Proteome of human HepG2/C3A hepatocyte spheroids over seven days with or without added palmitic and oleic acid

HepG2/C3A is a hepatoblastoma-derived human cell line selected for hepatocyte-like behaviour. It was grown as 3D spheroids in rotary bioreactors for 21 days. The spheroids were then kept in normal-glucose medium, either alone or with BSA-bound oleic acid (65 µM) and palmitic acid (45 µM), and sampled before treatment and after 1, 2, 4 and 7 days. The fatty acid dose is meant to mimic the early lipid overload of non-alcoholic fatty liver disease.

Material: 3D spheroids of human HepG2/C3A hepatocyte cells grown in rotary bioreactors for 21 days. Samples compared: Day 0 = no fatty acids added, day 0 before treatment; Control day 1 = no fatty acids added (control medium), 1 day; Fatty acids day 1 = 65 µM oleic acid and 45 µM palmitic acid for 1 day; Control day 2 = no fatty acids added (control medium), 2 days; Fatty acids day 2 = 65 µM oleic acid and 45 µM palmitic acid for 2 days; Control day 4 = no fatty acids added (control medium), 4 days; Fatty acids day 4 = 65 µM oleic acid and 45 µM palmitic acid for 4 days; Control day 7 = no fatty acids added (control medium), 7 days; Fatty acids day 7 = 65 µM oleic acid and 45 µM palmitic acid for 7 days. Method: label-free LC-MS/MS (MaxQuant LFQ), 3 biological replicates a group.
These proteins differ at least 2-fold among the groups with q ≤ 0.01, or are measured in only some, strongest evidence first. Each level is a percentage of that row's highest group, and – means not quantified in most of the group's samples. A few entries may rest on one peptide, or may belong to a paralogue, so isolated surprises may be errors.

gene	name	Day 0	Control day 1	Fatty acids day 1	Control day 2	Fatty acids day 2	Control day 4	Fatty acids day 4	Control day 7	Fatty acids day 7
TAT	Tyrosine aminotransferase	<1	–	–	4	1	6	5	52	100
IGFBP1	Insulin-like growth factor-binding protein 1	8	7	7	24	19	24	23	64	100
HMGCS1	Hydroxymethylglutaryl-CoA synthase, cytoplasmic	100	99	89	48	58	55	39	25	21
AKAP12	A-kinase anchor protein 12	15	6	12	2	–	4	–	40	100
MAP1LC3B	Microtubule-associated protein 1 light chain 3 beta	15	12	14	30	24	22	25	69	100
TYMS	Thymidylate synthase	92	100	96	41	58	38	32	13	10
RRM2	Ribonucleoside-diphosphate reductase subunit M2	100	96	95	35	55	49	42	21	15
TNFRSF10B	Tumor necrosis factor receptor superfamily member 10B	12	12	16	34	26	22	23	67	100
UHRF1	E3 ubiquitin-protein ligase UHRF1	86	89	100	29	38	35	37	11	6
GDF15	Growth/differentiation factor 15	24	21	22	38	28	42	46	86	100
TMEM59	Transmembrane protein 59	14	–	–	22	18	21	34	69	100
HELLS	Lymphoid-specific helicase	100	85	94	45	56	47	42	13	–
HKDC1	Hexokinase HKDC1	100	82	98	12	13	–	–	10	45
FTL	Ferritin light chain	23	35	31	38	34	72	73	86	100
FTH1	Ferritin heavy chain	26	31	31	44	40	82	70	89	100
TAGLN	Transgelin	100	76	87	39	49	42	28	31	24
DUSP9	Dual specificity protein phosphatase 9	100	92	100	93	87	70	64	32	24
TK1	Thymidine kinase, cytosolic	100	84	89	35	51	42	41	22	16
SQSTM1	Sequestosome-1	31	41	41	52	58	53	54	81	100
SLC38A2	Sodium-coupled neutral amino acid symporter 2	34	31	31	51	49	60	66	87	100
CKB	Creatine kinase B-type	70	100	100	81	71	51	60	40	32
C4B	Complement C4-B	53	39	44	67	53	68	77	95	100
APLP2	Amyloid beta precursor like protein 2	29	27	33	61	58	49	66	83	100
TOP2A	DNA topoisomerase 2-alpha	100	95	94	62	73	54	55	39	36
DNMT1	DNA (cytosine-5)-methyltransferase 1	88	100	97	65	84	58	55	38	38
CPE	Carboxypeptidase E	38	31	36	61	49	60	65	74	100
GPRC5C	G-protein coupled receptor family C group 5 member C	31	35	37	58	59	64	69	88	100
APOE	Apolipoprotein E	45	39	39	50	46	62	61	91	100
HMOX1	Heme oxygenase 1	61	94	89	87	100	56	57	39	35
ANTXR2	Anthrax toxin receptor 2	23	21	25	35	29	44	46	73	100
CCNB1	G2/mitotic-specific cyclin-B1	100	85	88	57	65	57	45	31	24
SLC7A2	Cationic amino acid transporter 2	40	36	33	50	56	61	66	69	100
SLC2A3	Solute carrier family 2, facilitated glucose transporter member 3	34	36	39	48	56	61	72	91	100
ISYNA1	Inositol-3-phosphate synthase 1	98	77	100	56	53	48	44	31	29
UBE2T	Ubiquitin-conjugating enzyme E2 T	94	88	100	43	72	60	44	17	21
SERINC1	Serine incorporator 1	28	25	25	42	43	51	47	92	100
SCD	Stearoyl-CoA desaturase	100	97	81	61	68	60	52	34	25
HSPA5	Endoplasmic reticulum chaperone BiP	46	40	39	61	55	75	70	86	100
IFNGR1	Interferon gamma receptor 1	28	28	35	57	68	54	64	86	100
RNF149	E3 ubiquitin-protein ligase RNF149	28	26	29	72	54	68	68	87	100
PEG10	Retrotransposon-derived protein PEG10	98	97	100	84	89	78	78	46	45
ACLY	ATP-citrate synthase	100	98	90	76	79	77	69	57	45
CHKA	Choline kinase alpha	94	100	87	83	91	52	63	28	22
CPLX2	Complexin-2	56	82	100	72	100	50	50	36	29
SLC3A2	Amino acid transporter heavy chain SLC3A2	44	48	46	64	60	72	69	91	100
FADS2	Acyl-CoA 6-desaturase	100	78	82	61	78	67	56	36	26
SERPINE1	Plasminogen activator inhibitor 1	47	48	48	97	72	84	87	97	100
MKI67	Proliferation marker protein Ki-67	87	97	100	80	86	75	66	47	41
LAMP1	Lysosome-associated membrane glycoprotein 1	47	46	42	57	51	64	74	91	100
CDC123	Translation initiation factor eIF2 assembly protein	87	83	100	52	59	54	43	30	38
PBK	Lymphokine-activated killer T-cell-originated protein kinase	89	98	100	63	73	65	60	38	40
KIF20A	Kinesin-like protein KIF20A	98	100	92	74	87	64	67	41	32
KPNA2	Importin subunit alpha-1	90	99	100	69	78	68	63	44	44
IGF2R	Cation-independent mannose-6-phosphate receptor	53	49	48	61	59	72	74	91	100
CTSD	Cathepsin D	100	81	81	67	68	61	52	49	45
PSAP	Prosaposin	35	37	36	48	50	55	58	74	100
PCCA	Propionyl-CoA carboxylase alpha chain, mitochondrial	57	49	46	61	55	74	72	93	100
HYOU1	Hypoxia up-regulated protein 1	61	46	49	65	57	81	81	100	97
BIRC6	Dual E2 ubiquitin-conjugating enzyme/E3 ubiquitin-protein ligase BIRC6	90	100	93	83	93	82	78	54	40
UQCRB	Cytochrome b-c1 complex subunit 7	50	53	43	63	57	76	68	87	100
PAH	Phenylalanine-4-hydroxylase	83	100	94	100	99	93	97	60	48
SDC4	Syndecan-4	47	42	43	49	39	47	47	79	100
CHAF1B	Chromatin assembly factor 1 subunit B	94	100	88	65	81	57	55	51	33
OBSL1	Obscurin-like protein 1	100	78	84	72	78	70	70	33	36
RHOB	Rho-related GTP-binding protein RhoB	42	40	41	50	41	52	55	70	100
NT5DC1	5'-nucleotidase domain-containing protein 1	90	99	100	65	75	61	59	42	42
LONP2	Lon protease homolog 2, peroxisomal	87	100	88	79	87	75	76	44	46
FASN	Fatty acid synthase	96	100	91	82	83	78	66	59	48
ITGA2	Integrin alpha-2	54	53	48	58	58	73	72	92	100
TACC3	Transforming acidic coiled-coil-containing protein 3	100	99	92	40	64	48	42	29	36
ATAD2	ATPase family AAA domain-containing protein 2	98	86	100	76	83	71	77	46	32
HSPA1A	Heat shock 70 kDa protein 1A	100	70	72	50	51	52	56	56	68
UCK2	Uridine-cytidine kinase 2	83	100	87	73	84	53	56	42	37
ITM2B	Integral membrane protein 2B	37	39	40	74	66	75	87	100	90
MAOB	Amine oxidase [flavin-containing] B	60	50	49	58	54	68	66	91	100
PPT1	Palmitoyl-protein thioesterase 1	100	82	90	64	63	52	43	40	41
JPT1	Jupiter microtubule associated homolog 1	92	95	100	68	73	61	58	41	46
ANXA6	Annexin A6	56	58	50	63	61	78	78	98	100
SLC7A11	Cystine/glutamate transporter	19	–	–	36	33	68	43	80	100
RIF1	Telomere-associated protein RIF1	90	99	100	81	93	81	80	55	47
PPP2R1B	Serine/threonine-protein phosphatase 2A 65 kDa regulatory subunit A beta isoform	89	91	100	79	86	74	75	38	43
SLC38A3	Sodium-coupled neutral amino acid transporter 3	48	50	42	52	49	62	69	100	91
MCEE	Methylmalonyl-CoA epimerase, mitochondrial	51	47	49	55	59	90	81	88	100
S100A4	Protein S100-A4	68	80	79	64	100	59	62	37	51
HMGA1	High mobility group protein HMG-I/HMG-Y	39	42	41	60	56	68	67	76	100
H1-5	Histone H1.5	47	48	43	52	52	75	67	83	100
MCMBP	Mini-chromosome maintenance complex-binding protein	91	100	100	80	96	71	71	51	49
MAOA	Amine oxidase [flavin-containing] A	57	49	46	61	50	71	69	100	97
TGFBR2	TGF-beta receptor type-2	30	26	33	43	34	36	51	46	100
ITGB2	Integrin beta-2	68	57	40	68	60	99	87	88	100
CRLF1	Cytokine receptor-like factor 1	53	39	53	82	62	82	100	51	72
AURKA	Aurora kinase A	97	100	87	56	63	45	48	44	40
SLC7A5	Large neutral amino acids transporter small subunit 1	41	44	47	58	57	65	66	80	100
LRP1	Prolow-density lipoprotein receptor-related protein 1	56	52	49	90	68	89	100	100	84
IGSF1	Immunoglobulin superfamily member 1	57	49	46	58	48	77	64	81	100
KIF15	Kinesin-like protein KIF15	88	90	100	84	91	68	59	44	34
KIF11	Kinesin-like protein KIF11	89	93	100	66	72	58	65	45	43
AOX1	Aldehyde oxidase	84	62	60	55	40	56	49	100	87
NHSL1	NHS-like protein 1	35	40	36	54	41	58	48	62	100
HMGA2	High mobility group protein HMGI-C	42	44	44	57	52	62	63	76	100
PLK1	Serine/threonine-protein kinase PLK1	100	86	69	75	71	64	52	49	36
ATP5PF	ATP synthase peripheral stalk subunit F6, mitochondrial	52	48	46	65	55	73	73	88	100
SERPINA3	Alpha-1-antichymotrypsin	50	47	43	93	78	72	74	93	100
BPIFB2	BPI fold-containing family B member 2	38	24	25	58	33	63	70	90	100
ACSS2	Acetyl-coenzyme A synthetase, cytoplasmic	100	82	79	60	54	70	65	68	48
STC2	Stanniocalcin-2	41	28	37	56	69	47	78	99	100
TPP1	Tripeptidyl-peptidase 1	100	64	62	55	50	54	47	42	52
TSPAN6	Tetraspanin-6	41	41	42	56	53	67	82	86	100
NDRG1	Protein NDRG1	71	54	48	62	56	79	84	90	100
HLA-C	HLA class I histocompatibility antigen, C alpha chain	54	55	47	70	73	71	78	72	100
ZDHHC20	Palmitoyltransferase ZDHHC20	39	43	49	57	58	61	78	92	100
CCPG1	Cell cycle progression protein 1	–	–	–	54	38	55	49	93	100
BNIP3	BCL2/adenovirus E1B 19 kDa protein-interacting protein 3	54	43	40	54	46	56	56	85	100
FXN	Frataxin, mitochondrial	50	56	44	73	70	83	82	94	100
FDFT1	Squalene synthase	94	99	100	90	87	88	86	67	47
SCARB2	Lysosome membrane protein 2	49	50	47	57	59	76	77	93	100
IFITM3	Interferon-induced transmembrane protein 3	36	40	–	56	45	72	78	74	100
EIF1	Eukaryotic translation initiation factor 1	52	49	51	49	55	45	46	75	100
HMMR	Hyaluronan mediated motility receptor	95	93	100	67	68	61	56	45	41
JAG1	Protein jagged-1	33	44	39	57	58	52	60	83	100
PLD3	5'-3' exonuclease PLD3	48	33	31	37	38	53	60	69	100
ACADSB	Short/branched chain specific acyl-CoA dehydrogenase, mitochondrial	66	60	50	65	60	82	73	84	100
CCNA2	Cyclin-A2	91	98	100	66	83	56	66	44	36
CD151	CD151 antigen	38	43	36	37	52	59	53	66	100
DOHH	Deoxyhypusine hydroxylase	84	83	100	61	72	57	57	47	53
TMEM87A	Transmembrane protein 87A	55	59	49	64	64	81	78	89	100
ATP1B3	Sodium/potassium-transporting ATPase subunit beta-3	53	51	46	60	60	79	75	80	100
SORL1	Sortilin-related receptor	60	49	53	71	68	74	87	95	100
TNS3	Tensin-3	94	88	100	85	94	61	74	66	41
DNAJB9	DnaJ homolog subfamily B member 9	36	36	37	42	33	42	56	76	100
ARHGEF2	Rho guanine nucleotide exchange factor 2	56	42	48	53	49	66	73	98	100
CDKN1B	Cyclin-dependent kinase inhibitor 1B	–	–	–	–	–	–	–	33	100
MEP1A	Meprin A subunit alpha	67	53	41	64	43	100	74	93	95
KCT2	Keratinocyte-associated transmembrane protein 2	51	49	47	54	60	62	66	75	100
CDKN2A	Cyclin-dependent kinase inhibitor 2A	100	93	82	59	67	46	38	45	52
PEX14	Peroxisomal membrane protein PEX14	53	50	52	63	62	73	72	95	100
CDK2	Cyclin-dependent kinase 2	100	99	93	78	91	64	74	50	50
CDK5RAP1	Mitochondrial tRNA methylthiotransferase CDK5RAP1	87	96	100	85	100	76	72	56	49
CTH	Cystathionine gamma-lyase	47	38	43	49	51	64	65	91	100
JUN	Transcription factor Jun	–	–	–	–	–	32	–	100	58
IREB2	Iron-responsive element-binding protein 2	88	100	99	70	89	64	71	67	40
PRIM1	DNA primase small subunit	96	98	100	78	87	83	71	39	54
SLC39A4	Zinc transporter ZIP4	55	44	47	59	55	63	72	91	100
SPC24	Kinetochore protein Spc24	86	100	78	68	74	63	61	–	41
FANCI	Fanconi anemia group I protein	75	100	86	68	82	59	56	40	–
NDUFA8	NADH dehydrogenase [ubiquinone] 1 alpha subcomplex subunit 8	50	56	46	57	65	69	71	91	100
SHCBP1	SHC SH2 domain-binding protein 1	59	85	100	–	44	–	–	33	–
IL1RAP	Interleukin-1 receptor accessory protein	58	51	48	62	53	56	80	98	100
CD63	CD63 antigen	41	36	34	44	46	57	66	72	100
MT1F	Metallothionein-1F	88	80	82	100	70	63	64	35	48
SPAG5	Sperm-associated antigen 5	95	86	100	64	72	60	56	–	36
FABP1	Fatty acid-binding protein, liver	100	88	75	60	52	62	49	68	63
RRS1	Ribosome biogenesis regulatory protein homolog	44	69	64	88	71	90	98	89	100
KIF2C	Kinesin-like protein KIF2C	100	92	97	66	85	75	67	49	54
RTF2	Replication termination factor 2	84	100	99	58	81	63	70	47	48
NDUFA7	NADH dehydrogenase [ubiquinone] 1 alpha subcomplex subunit 7	54	58	48	72	57	98	82	87	100
NDUFAB1	Acyl carrier protein, mitochondrial	45	54	40	69	58	97	82	74	100
H1-4	Histone H1.4	52	50	48	68	66	84	76	87	100
LGALS7	Galectin-7	100	66	70	45	45	61	48	64	62
POLA2	DNA polymerase alpha subunit B	74	96	100	64	63	60	71	–	39
SEPTIN8	Septin-8	100	97	98	77	80	81	63	47	60
IFT25	Intraflagellar transport protein 25 homolog	89	100	91	66	90	66	71	52	46
ORM1	Alpha-1-acid glycoprotein 1	41	38	41	42	62	64	49	80	100
PRIM2	DNA primase large subunit	98	90	100	90	94	75	76	46	47
BRAT1	Integrator complex assembly factor BRAT1	100	95	94	90	96	75	79	53	42
GCSH	Glycine cleavage system H protein, mitochondrial	49	64	50	75	70	86	72	92	100
ENPP3	Ectonucleotide pyrophosphatase/phosphodiesterase family member 3	49	61	47	59	57	72	75	100	89
UQCC4	Ubiquinol-cytochrome c reductase complex assembly factor 4	–	48	47	61	54	70	61	82	100
SLC44A1	Choline transporter-like protein 1	55	50	48	60	60	70	68	84	100
HERPUD1	Homocysteine-responsive endoplasmic reticulum-resident ubiquitin-like domain member 1 protein	45	35	–	74	64	68	66	85	100
LDLR	Low-density lipoprotein receptor	49	44	52	58	68	64	66	74	100
PTPRA	Receptor-type tyrosine-protein phosphatase alpha	58	57	50	73	70	84	81	92	100
FN1	Fibronectin	71	44	59	85	66	70	68	100	90
MGRN1	E3 ubiquitin-protein ligase MGRN1	59	49	63	57	60	81	74	84	100
DNAJC5	DnaJ homolog subfamily C member 5	63	51	49	54	56	64	63	89	100
CLTA	Clathrin light chain A	49	50	48	64	56	68	71	76	100
FHOD1	FH1/FH2 domain-containing protein 1	69	83	89	80	100	67	75	70	43
RB1	Retinoblastoma-associated protein	80	93	90	72	100	68	77	60	46
ATP6V1G1	V-type proton ATPase subunit G 1	53	60	47	73	65	94	81	90	100
ITM2C	Integral membrane protein 2C	44	–	53	84	73	72	88	100	95
TMBIM1	Protein lifeguard 3	48	44	47	64	58	64	55	96	100
STAT2	Signal transducer and activator of transcription 2	100	83	75	91	99	88	92	68	49
KIFC1	Kinesin-like protein KIFC1	100	91	91	72	74	62	70	52	43
TNFRSF10D	Tumor necrosis factor receptor superfamily member 10D	41	–	–	–	40	40	–	64	100
S100A13	Protein S100-A13	97	89	95	100	90	89	70	46	70
SFT2D3	Vesicle transport protein SFT2C	59	46	44	59	57	65	66	92	100
MBLAC2	Acyl-coenzyme A thioesterase MBLAC2	65	49	60	59	54	81	80	97	100
DNAJC12	DnaJ homolog subfamily C member 12	56	53	49	84	65	99	79	72	100
CLYBL	Citramalyl-CoA lyase, mitochondrial	71	46	50	78	60	84	76	100	95
HSPA13	Heat shock 70 kDa protein 13	42	48	45	58	56	70	66	90	100
PCBD2	Pterin-4-alpha-carbinolamine dehydratase 2	41	49	55	66	60	81	72	100	73
HMGCR	3-hydroxy-3-methylglutaryl-coenzyme A reductase	70	97	99	48	100	47	59	50	52
IL6ST	Interleukin-6 receptor subunit beta	45	46	36	60	66	55	56	72	100
CTSA	Lysosomal protective protein	100	81	82	57	72	56	60	43	50
MYL9	Myosin regulatory light polypeptide 9	86	98	100	65	79	59	54	56	44
SLC20A1	Sodium-dependent phosphate transporter 1	37	38	33	63	52	52	65	100	78
SLC23A2	Solute carrier family 23 member 2	58	40	55	45	51	81	68	100	78
PSEN1	Presenilin-1	47	59	58	61	69	93	74	89	100
CES1	Liver carboxylesterase 1	–	47	35	52	36	100	50	50	51
LNPEP	Leucyl-cystinyl aminopeptidase	56	57	49	77	71	76	78	76	100
UBE2C	Ubiquitin-conjugating enzyme E2 C	66	82	100	46	64	49	43	–	45
NCR3LG1	Natural cytotoxicity triggering receptor 3 ligand 1	46	49	50	65	62	68	68	68	100
CKS2	Cyclin-dependent kinases regulatory subunit 2	100	94	96	81	81	70	71	45	43
MAD2L1	Mitotic spindle assembly checkpoint protein MAD2A	86	100	90	68	81	70	63	50	48
MPZL2	Myelin protein zero-like protein 2	–	–	–	52	47	79	72	92	100
SERPINF1	Pigment epithelium-derived factor	72	50	57	88	86	82	86	100	94
NCAPG2	Condensin-2 complex subunit G2	100	99	98	86	84	73	75	70	44
FAS	Tumor necrosis factor receptor superfamily member 6	54	48	50	56	45	71	70	94	100
UBXN8	UBX domain-containing protein 8	87	84	100	83	71	55	83	–	44
MCRIP2	MAPK regulated corepressor interacting protein 2	88	83	100	78	95	72	82	43	48
TMEM45B	Transmembrane protein 45B	60	40	41	63	57	64	86	98	100
ANLN	Anillin	100	81	92	58	66	63	61	39	42
SNX9	Sorting nexin-9	100	75	62	61	68	52	46	53	49
FDX2	Ferredoxin-2, mitochondrial	45	40	48	67	59	100	83	68	93
TBC1D22A	TBC1 domain family member 22A	100	85	82	75	85	81	61	50	48
FADS1	Acyl-CoA (8-3)-desaturase	100	97	78	93	90	77	88	73	39
MTRR	Methionine synthase reductase	–	94	100	–	–	–	–	–	35
TMEM181	Transmembrane protein 181	57	51	50	57	54	65	66	84	100
PHKG2	Phosphorylase b kinase gamma catalytic chain, liver/testis isoform	92	86	100	83	75	67	67	63	50
ACP2	Lysosomal acid phosphatase	55	56	46	69	63	70	71	94	100
GMNN	Geminin	100	86	88	44	–	64	62	–	–
PAIP2	Polyadenylate-binding protein-interacting protein 2	100	84	91	51	55	60	54	50	73
UQCRQ	Cytochrome b-c1 complex subunit 8	69	58	34	79	54	62	80	67	100
RTKN	Rhotekin	100	88	78	80	80	62	69	49	54
CEBPB	CCAAT/enhancer-binding protein beta	36	–	–	–	34	63	46	70	100
GJB1	Gap junction beta-1 protein	–	–	–	43	–	42	–	63	100
MAFF	Transcription factor MafF	–	–	–	38	–	–	36	72	100
SDCBP	Syntenin-1	51	–	–	41	48	47	68	78	100
TMEM30A	Cell cycle control protein 50A	45	57	58	66	70	77	71	70	100
BCAP29	B-cell receptor-associated protein 29	54	52	46	47	54	67	66	97	100
CDC20	Cell division cycle protein 20 homolog	68	100	76	48	79	55	51	37	48
DHX29	ATP-dependent RNA helicase DHX29	78	100	85	61	78	72	65	54	47
C1GALT1C1	C1GALT1-specific chaperone 1	38	35	37	54	48	–	46	62	100
CDC26	Anaphase-promoting complex subunit CDC26	50	42	43	81	51	97	74	60	100
SELENOS	Selenoprotein S	–	34	34	52	–	42	–	54	100
CTSH	Pro-cathepsin H	100	81	80	71	74	47	55	59	58
CEMIP	Cell migration-inducing and hyaluronan-binding protein	68	39	58	87	78	82	100	95	68
LDHD	Probable D-lactate dehydrogenase, mitochondrial	57	49	54	72	63	77	82	89	100
SKP2	S-phase kinase-associated protein 2	96	99	100	65	68	61	49	–	–
TUBB6	Tubulin beta-6 chain	74	65	100	61	67	57	72	64	35
POLE	DNA polymerase epsilon catalytic subunit A	82	100	94	89	87	75	93	62	42
PFKFB4	6-phosphofructo-2-kinase/fructose-2,6-bisphosphatase 4	100	76	83	66	71	76	72	58	42
SPOCK2	Testican-2	53	55	–	50	43	46	45	75	100
PRORP	Mitochondrial ribonuclease P catalytic subunit	87	91	100	75	87	79	69	55	46
CC2D1A	Coiled-coil and C2 domain-containing protein 1A	67	46	51	63	57	84	66	74	100
HSCB	Iron-sulfur cluster co-chaperone protein HscB	50	61	47	63	65	75	80	85	100
IKBKG	NF-kappa-B essential modulator	56	50	53	65	57	75	66	68	100
ALDH1L2	Mitochondrial 10-formyltetrahydrofolate dehydrogenase	–	–	–	–	–	45	40	100	77
H1-2	Histone H1.2	39	51	43	74	84	69	59	85	100
TSPAN9	Tetraspanin-9	48	–	–	51	65	65	76	92	100
RSRC1	Serine/Arginine-related protein 53	47	56	52	57	56	77	65	100	84
NINJ1	Ninjurin-1	52	56	41	58	67	69	71	84	100
ZHX2	Zinc fingers and homeoboxes protein 2	70	84	79	73	82	100	93	63	49
HSP90AB4P	Putative heat shock protein HSP 90-beta 4	85	100	95	46	75	66	62	64	55
HIF1AN	Hypoxia-inducible factor 1-alpha inhibitor	99	100	89	83	78	69	61	60	45
TMEM106B	Transmembrane protein 106B	53	59	49	58	59	70	71	79	100
SLC25A12	Electrogenic aspartate/glutamate antiporter SLC25A12, mitochondrial	51	50	53	65	63	76	88	91	100
COX6C	Cytochrome c oxidase subunit 6C	76	66	51	74	45	87	83	86	100
AP1AR	AP-1 complex-associated regulatory protein	42	39	–	48	49	60	60	86	100
POLRMT	DNA-directed RNA polymerase, mitochondrial	79	86	100	75	68	64	64	50	40
UBA52	Ubiquitin-ribosomal protein eL40 fusion protein	84	97	57	91	100	87	87	40	68
TMEM127	Transmembrane protein 127	–	–	–	–	–	–	47	100	91
TFAP4	Transcription factor AP-4	60	100	73	59	65	57	43	46	–
CDH1	Cadherin-1	100	79	72	54	55	50	41	76	48
MRPL54	Large ribosomal subunit protein mL54	47	63	67	80	74	100	79	74	83
AIG1	Androgen-induced gene 1 protein	–	45	59	66	57	83	70	84	100
TMEM50A	Transmembrane protein 50A	–	–	52	47	–	61	72	76	100
NFIL3	Nuclear factor interleukin-3-regulated protein	62	–	49	60	–	–	–	99	100
MRPL52	Large ribosomal subunit protein mL52	42	61	53	54	64	100	87	71	67
CHAF1A	Chromatin assembly factor 1 subunit A	71	95	93	77	100	76	74	60	49
CDK5RAP2	CDK5 regulatory subunit-associated protein 2	54	43	52	85	63	86	74	72	100
ASCC1	Activating signal cointegrator 1 complex subunit 1	88	100	86	87	89	74	82	49	64
SLC7A1	High affinity cationic amino acid transporter 1	47	59	50	58	82	70	72	75	100
XPO6	Exportin-6	77	79	100	64	76	50	49	47	–
NADSYN1	Glutamine-dependent NAD(+) synthetase	100	73	79	–	57	75	71	48	52
RBP2	Retinol-binding protein 2	100	82	58	74	60	57	48	81	68
CD46	Membrane cofactor protein	60	48	57	68	66	61	77	100	98
GNPAT	Dihydroxyacetone phosphate acyltransferase	73	79	100	68	79	63	77	49	–
PCSK9	Proprotein convertase subtilisin/kexin type 9	100	55	–	–	68	49	53	78	50
TRABD	TraB domain-containing protein	90	100	76	62	82	67	–	59	48
ENDOG	Endonuclease G, mitochondrial	85	76	100	65	61	69	64	53	48
CPT1A	Carnitine O-palmitoyltransferase 1, liver isoform	100	50	–	–	–	–	74	66	–

Proliferation proteins such as TYMS, RRM2, UHRF1, TK1, TOP2A and CCNB1 peak at day 0–1 and are lowest by day 7 in both arms, so culture age accounts for much of the variation. Tyrosine aminotransferase, IGFBP1, GDF15, TNFRSF10B and the autophagy proteins SQSTM1 and MAP1LC3B are highest after 7 days with fatty acids, though several also rise in day-7 controls. Sampling days fall at different points in the feeding cycle, with day 0 taken in the fasting phase, so fasting-responsive proteins may differ between days. The replicates are pooled spheroids from a single cell line, so they are repeats from one donor.